Liver lipids over 24 hours after lung LPS or vehicle in pregnant mice (positive-ion mode)

Pregnant mice at gestational day 17 received either 1 µg bacterial lipopolysaccharide (LPS) or vehicle into the trachea in the morning, and maternal livers were collected 2, 5, 12 and 24 hours later. LPS is the outer-membrane endotoxin of Gram-negative bacteria; it triggers innate immune signalling through TLR4, here causing inflammation in the lung that spreads systemically. Lipids were measured by reversed-phase ion-mobility time-of-flight mass spectrometry in positive-ion mode.

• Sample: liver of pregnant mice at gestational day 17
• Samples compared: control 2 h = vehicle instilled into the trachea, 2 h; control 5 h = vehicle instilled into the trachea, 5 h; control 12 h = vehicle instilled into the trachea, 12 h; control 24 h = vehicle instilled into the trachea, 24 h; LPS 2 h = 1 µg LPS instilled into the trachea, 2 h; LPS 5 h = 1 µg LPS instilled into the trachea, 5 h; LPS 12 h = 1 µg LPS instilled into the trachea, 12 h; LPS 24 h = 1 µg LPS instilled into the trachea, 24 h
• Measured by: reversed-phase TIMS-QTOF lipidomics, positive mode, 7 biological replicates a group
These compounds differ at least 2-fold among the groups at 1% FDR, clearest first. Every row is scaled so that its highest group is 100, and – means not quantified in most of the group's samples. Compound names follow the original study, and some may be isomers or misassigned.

metabolite	control 2 h	control 5 h	control 12 h	control 24 h	LPS 2 h	LPS 5 h	LPS 12 h	LPS 24 h
TG 20:4_22:6_22:6	29	17	8	20	34	54	100	15
TG 16:0_22:6_22:6	47	26	12	42	53	73	100	39
PC 34:3	84	78	100	83	86	80	81	2
TG 18:3_22:6_22:6	50	33	15	29	55	88	100	29
TG 16:0_16:3_22:6	50	27	12	25	39	48	100	22
TG 15:0_22:6_22:6	41	19	10	35	37	51	100	38
TG 18:0_22:6_22:6	26	21	16	25	29	39	100	28
TG 18:2_22:6_22:6	43	35	20	31	43	72	100	21
DG 18:1_22:6	66	58	17	61	81	100	66	52
TG 18:2_20:5_22:6	57	40	22	31	56	77	100	28
PC 18:3_22:6	57	55	23	77	73	100	37	66
TG 14:0_22:6_22:6	53	35	22	35	55	84	100	42
PE 38:2	53	58	100	64	58	37	82	87
PC 20:5_20:5	61	54	20	68	91	100	39	43
PE 13:0_22:1	41	50	100	42	40	33	57	53
TG 16:0_20:5_22:6	49	32	20	39	49	64	100	34
TG 18:3_20:5_22:6	66	38	24	38	70	91	100	27
TG 18:2_20:4_22:6	54	44	27	38	61	81	100	38
TG 17:1_20:4_22:6	65	59	35	60	71	81	100	54
BMP 22:6_22:6	40	38	15	44	45	60	100	40
TG 16:0_22:6_24:6	72	58	31	50	69	70	100	36
TG 16:0_18:5_22:6	49	34	24	26	53	67	100	25
TG 15:0_16:0_20:4	37	53	100	39	35	26	40	29
TG 14:0_16:0_20:4	57	55	100	44	51	40	62	34
PE 34:0	58	57	100	66	51	35	54	65
DG 18:2_20:3	55	48	24	59	70	100	43	52
PE 36:6	39	68	69	36	35	30	100	53
TG 14:0_16:0_16:0	40	45	100	40	39	28	38	31
CE 18:2	51	56	46	64	44	35	49	100
TG 18:1_20:4_22:6	66	59	39	56	70	89	100	54
TG 16:3_18:2_22:6	58	37	26	32	57	74	100	35
TG 16:0_22:6_24:5	44	40	27	35	43	64	100	50
TG 8:0_16:0_22:6	36	17	68	23	27	45	100	38
TG 16:0_17:0_20:4	52	62	100	55	54	46	62	42
PC 36:6	65	60	27	72	90	100	40	42
TG 16:0_22:1_22:6	41	38	33	39	42	45	100	51
TG 20:5_22:5_22:5	77	64	35	59	77	65	100	43
PE 34:1	45	47	100	51	48	14	72	54
TG 16:0_18:4_22:6	86	52	29	50	69	80	100	46
TG 16:0_22:6_24:4	48	37	30	34	42	55	100	43
TG 8:0_16:0_20:4	39	22	97	23	27	43	100	38
TG 14:1_22:6_22:6	56	34	26	32	57	76	100	29
TG 16:3_18:2_18:4	72	34	23	35	69	74	100	38
DG 18:2_18:3	72	46	25	63	78	100	50	81
PC 36:5	72	61	35	88	83	84	61	100
TG 16:0_16:4_18:3	77	40	22	35	66	66	100	41
TG 18:1_22:6_22:6	46	51	35	42	55	79	100	39
PC 20:4_22:5	63	59	42	74	72	100	60	63
DG 18:2_18:2	75	55	25	63	74	100	63	81
TG 15:0_18:2_22:6	74	55	37	63	77	90	100	84
DG 18:1_20:3	73	62	38	74	98	100	45	50
TG 14:0_16:0_22:6	67	55	59	42	56	60	100	37
TG 16:2_16:3_18:2	74	37	26	45	77	74	100	41
TG 18:2_22:4_22:6	47	54	39	43	53	73	100	51
PE 38:1	66	69	100	71	64	45	62	89
PI 34:2	54	49	100	54	59	40	55	81
TG 15:0_20:4_22:6	71	61	44	54	60	61	100	43
TG 16:0_22:5_22:6	55	47	37	45	57	80	100	46
DG 18:2_24:6	85	55	28	77	83	100	62	58
TG 8:0_16:0_18:2	42	28	85	30	40	66	100	55
TG 18:0_22:6_24:4	51	31	25	35	45	50	100	49
Cer 22:0;O2/18:0;O	61	64	100	69	57	36	62	62
TG 12:0_22:6_22:6	43	26	33	32	45	53	100	31
PC 9:0_24:3	71	64	100	57	67	53	52	40
TG 14:1_16:0_22:6	75	49	49	39	56	52	100	35
PE 34:4	60	65	100	44	58	50	60	43
PE 40:8	71	69	42	79	80	100	83	85
TG 12:0_16:0_22:6	56	30	26	28	48	53	100	38
TG 14:2_16:0_18:2	59	48	71	37	55	36	100	38
TG 14:0_16:0_18:0	48	53	100	53	48	38	44	39
DG 16:0_16:0	62	63	100	60	84	62	38	48
TG 18:1_20:3_22:6	67	65	45	61	69	73	100	47
PE 38:8	76	75	37	67	77	100	67	72
DG 16:0_22:5	86	67	84	78	100	62	36	39
PC 20:4_22:6	53	59	42	64	61	100	61	59
TG 16:1_18:3_22:6	68	41	31	35	62	83	100	40
PE 36:0	63	63	100	74	51	43	56	68
TG 12:0_18:2_22:6	84	40	32	45	70	88	100	45
DG 18:2_24:5	93	89	51	77	100	92	59	41
TG 18:1_18:2_24:5	68	58	46	62	74	95	100	86
TG 8:0_16:0_18:1	50	41	100	34	39	44	70	50
CE 22:6	48	66	87	71	48	46	74	100
TG 9:0_16:0_22:6	47	39	100	30	28	44	99	52
TG 16:0_20:4_22:6	69	56	47	57	60	67	100	54
PE 15:0_22:6	49	64	82	53	46	41	100	76
DGGA 16:0_22:6	96	95	47	81	97	100	57	42
TG O-22:1_16:0_18:2	52	53	100	55	46	31	80	77
DG 18:1_22:5	84	71	43	64	100	80	44	45
TG 18:2_18:3_22:6	71	53	48	54	77	99	100	54
TG O-20:0_16:0_18:2	53	50	100	59	46	32	73	67
Cer 18:1;O2/26:0	61	65	100	68	60	42	60	74
LPC 18:3	95	73	89	70	100	82	66	41
PC 22:6_22:6	60	58	46	67	75	100	75	78
TG 16:0_16:0_17:0	58	60	100	62	68	43	42	54
TG 12:0_18:3_18:3	64	35	27	42	56	64	100	40
TG 17:1_18:2_18:2	70	56	47	71	75	78	68	100
TG 18:1_18:2_19:1	78	64	47	68	82	95	77	100
TG 18:0_22:5_22:6	58	53	40	49	60	52	100	47
DG 18:1_18:1	83	64	54	71	100	95	49	63
DG 18:1_24:4	92	67	38	73	100	88	65	55
TG 17:0_18:2_22:6	60	58	47	66	70	92	100	74
TG 16:0_16:0_16:3	68	56	100	47	65	47	74	43
DG 18:1_18:2	87	73	50	77	94	100	68	88
TG 16:0_17:0_18:0	57	51	100	65	62	41	38	47
DG 16:0_18:0	59	59	100	61	75	65	47	58
TG 18:2_18:4_20:5	67	41	36	40	67	87	100	42
TG 8:0_18:0_20:4	76	39	79	40	57	54	100	52
DG 18:0_18:1	76	74	62	79	100	87	42	66
Cer 20:1;O2/24:1	77	74	100	85	74	48	76	87
TG 16:0_18:0_20:0	53	48	100	60	56	40	42	43
PC 32:3	89	89	100	70	85	65	70	46
Cer 18:0;O2/22:0	60	61	100	63	60	45	87	67
PC 16:3_26:6	83	81	55	81	86	100	89	46
TG 12:0_18:2_18:2	84	46	34	45	65	71	100	85
TG 12:0_18:2_18:3	88	44	33	43	66	88	100	87
DG 16:0_18:3	92	65	79	64	100	68	47	38
PC 16:2_19:2	75	77	47	96	80	100	77	96
DG 18:1_18:3	100	68	54	64	94	100	60	48
25-Hydroxyvitamin D3	58	61	100	38	38	41	61	41
TG O-18:0_18:1_18:2	56	53	100	58	48	39	85	71
PI 38:3	99	70	60	95	100	81	57	44
TG 15:0_18:2_20:4	61	74	100	69	59	47	54	45
DG 16:0_16:1	72	58	56	56	100	82	45	52
Maltotriose	46	46	29	100	53	46	19	66
TG O-22:1_16:0_18:1	66	63	100	74	60	43	89	80
DG 15:0_18:1	78	68	72	70	100	72	48	63
Cer 18:1;O2/26:4	100	72	46	92	89	62	60	77
TG O-16:0_18:2_18:2	55	78	100	69	51	42	85	81
PC 30:0	55	60	100	52	53	48	63	51
TG 16:0_17:0_22:6	59	48	47	48	64	76	100	60
PI 36:3	69	44	52	100	98	90	43	98
PC 30:2	77	61	44	82	99	78	66	100
BMP 22:5_22:6	77	75	41	80	82	74	100	53
CAR 20:4	42	44	78	53	48	56	100	66
LPE 22:5	100	74	80	61	98	61	38	52
TG 17:1_18:1_18:2	66	56	47	66	71	74	61	100
TG O-18:1_18:1_18:2	46	55	100	59	45	42	77	67
PC 32:0	59	61	100	63	58	44	54	53
PE 40:7	77	63	47	70	72	100	77	67
BMP 22:5_22:5	100	93	71	82	100	55	71	46
TG 18:0_18:1_20:4	91	83	88	68	85	70	100	47
CAR 16:1	33	30	54	26	59	78	100	41
TG O-22:1_18:1_18:1	73	67	100	78	68	46	82	79
TG 10:0_16:0_18:2	72	43	78	44	62	52	100	71
CAR 18:1;OH	42	44	86	50	49	95	100	86
TG 15:0_18:2_18:2	58	50	49	62	62	56	54	100
CAR 16:0;O	56	40	60	76	82	77	84	100
DG 18:2_20:4	85	71	47	66	100	96	70	55
TG 20:0_22:6_22:6	59	68	36	54	54	76	100	60
TG 17:2_18:2_18:2	69	54	44	54	71	76	60	100
PG 18:2/18:2	55	45	55	55	61	62	51	100
PI 40:7	79	76	48	85	97	100	51	95
TG 16:1_16:3_18:2	100	66	49	57	76	71	84	48
BMP 20:4_22:5	95	100	84	81	93	62	96	47
TG 8:0_18:1_18:2	52	42	49	41	57	59	100	60
DG 17:0_18:1	73	68	65	75	100	75	46	57
CAR 24:4	71	84	27	94	90	100	100	85
CAR 14:0	36	30	75	30	51	77	100	28
BMP 20:5_22:6	46	55	43	55	54	66	100	52
PC 10:0_10:0	39	44	43	35	49	100	48	41
CAR 16:0	50	42	69	48	69	100	93	65
TG 20:4_22:0_22:5	63	63	57	47	59	64	100	61
TG 17:0_18:0_18:0	58	54	100	69	68	45	46	54
BMP 20:4_22:6	60	64	45	54	64	64	100	46
CAR 18:2	77	48	49	99	100	97	80	84
TG 16:1_18:1_18:2	82	58	48	63	69	74	69	100
CAR 18:1	46	44	44	52	60	100	93	50
CAR 18:0;O	72	43	69	99	100	84	97	95
BMP 22:4_22:6	75	75	46	69	74	64	100	58
TG 18:2_18:3_18:4	90	51	41	52	80	100	80	65
PC 9:0_9:0	58	67	68	41	73	100	77	64

Triacylglycerols containing two docosahexaenoate (22:6) chains, such as TG 20:4_22:6_22:6 and TG 16:0_22:6_22:6, peak in the LPS 12 h livers and are lowest in the 12 h controls. Several TGs rich in saturated chains, such as TG 14:0_16:0_16:0 and TG 14:0_16:0_20:4, and PE species such as PE 34:0 and PE 38:2 instead peak in the 12 h controls. Because sampling times fall at different points of the day and feeding cycle (the 12 h point is at night), control livers also shift over time, so treatment should be judged against the control at the same time point.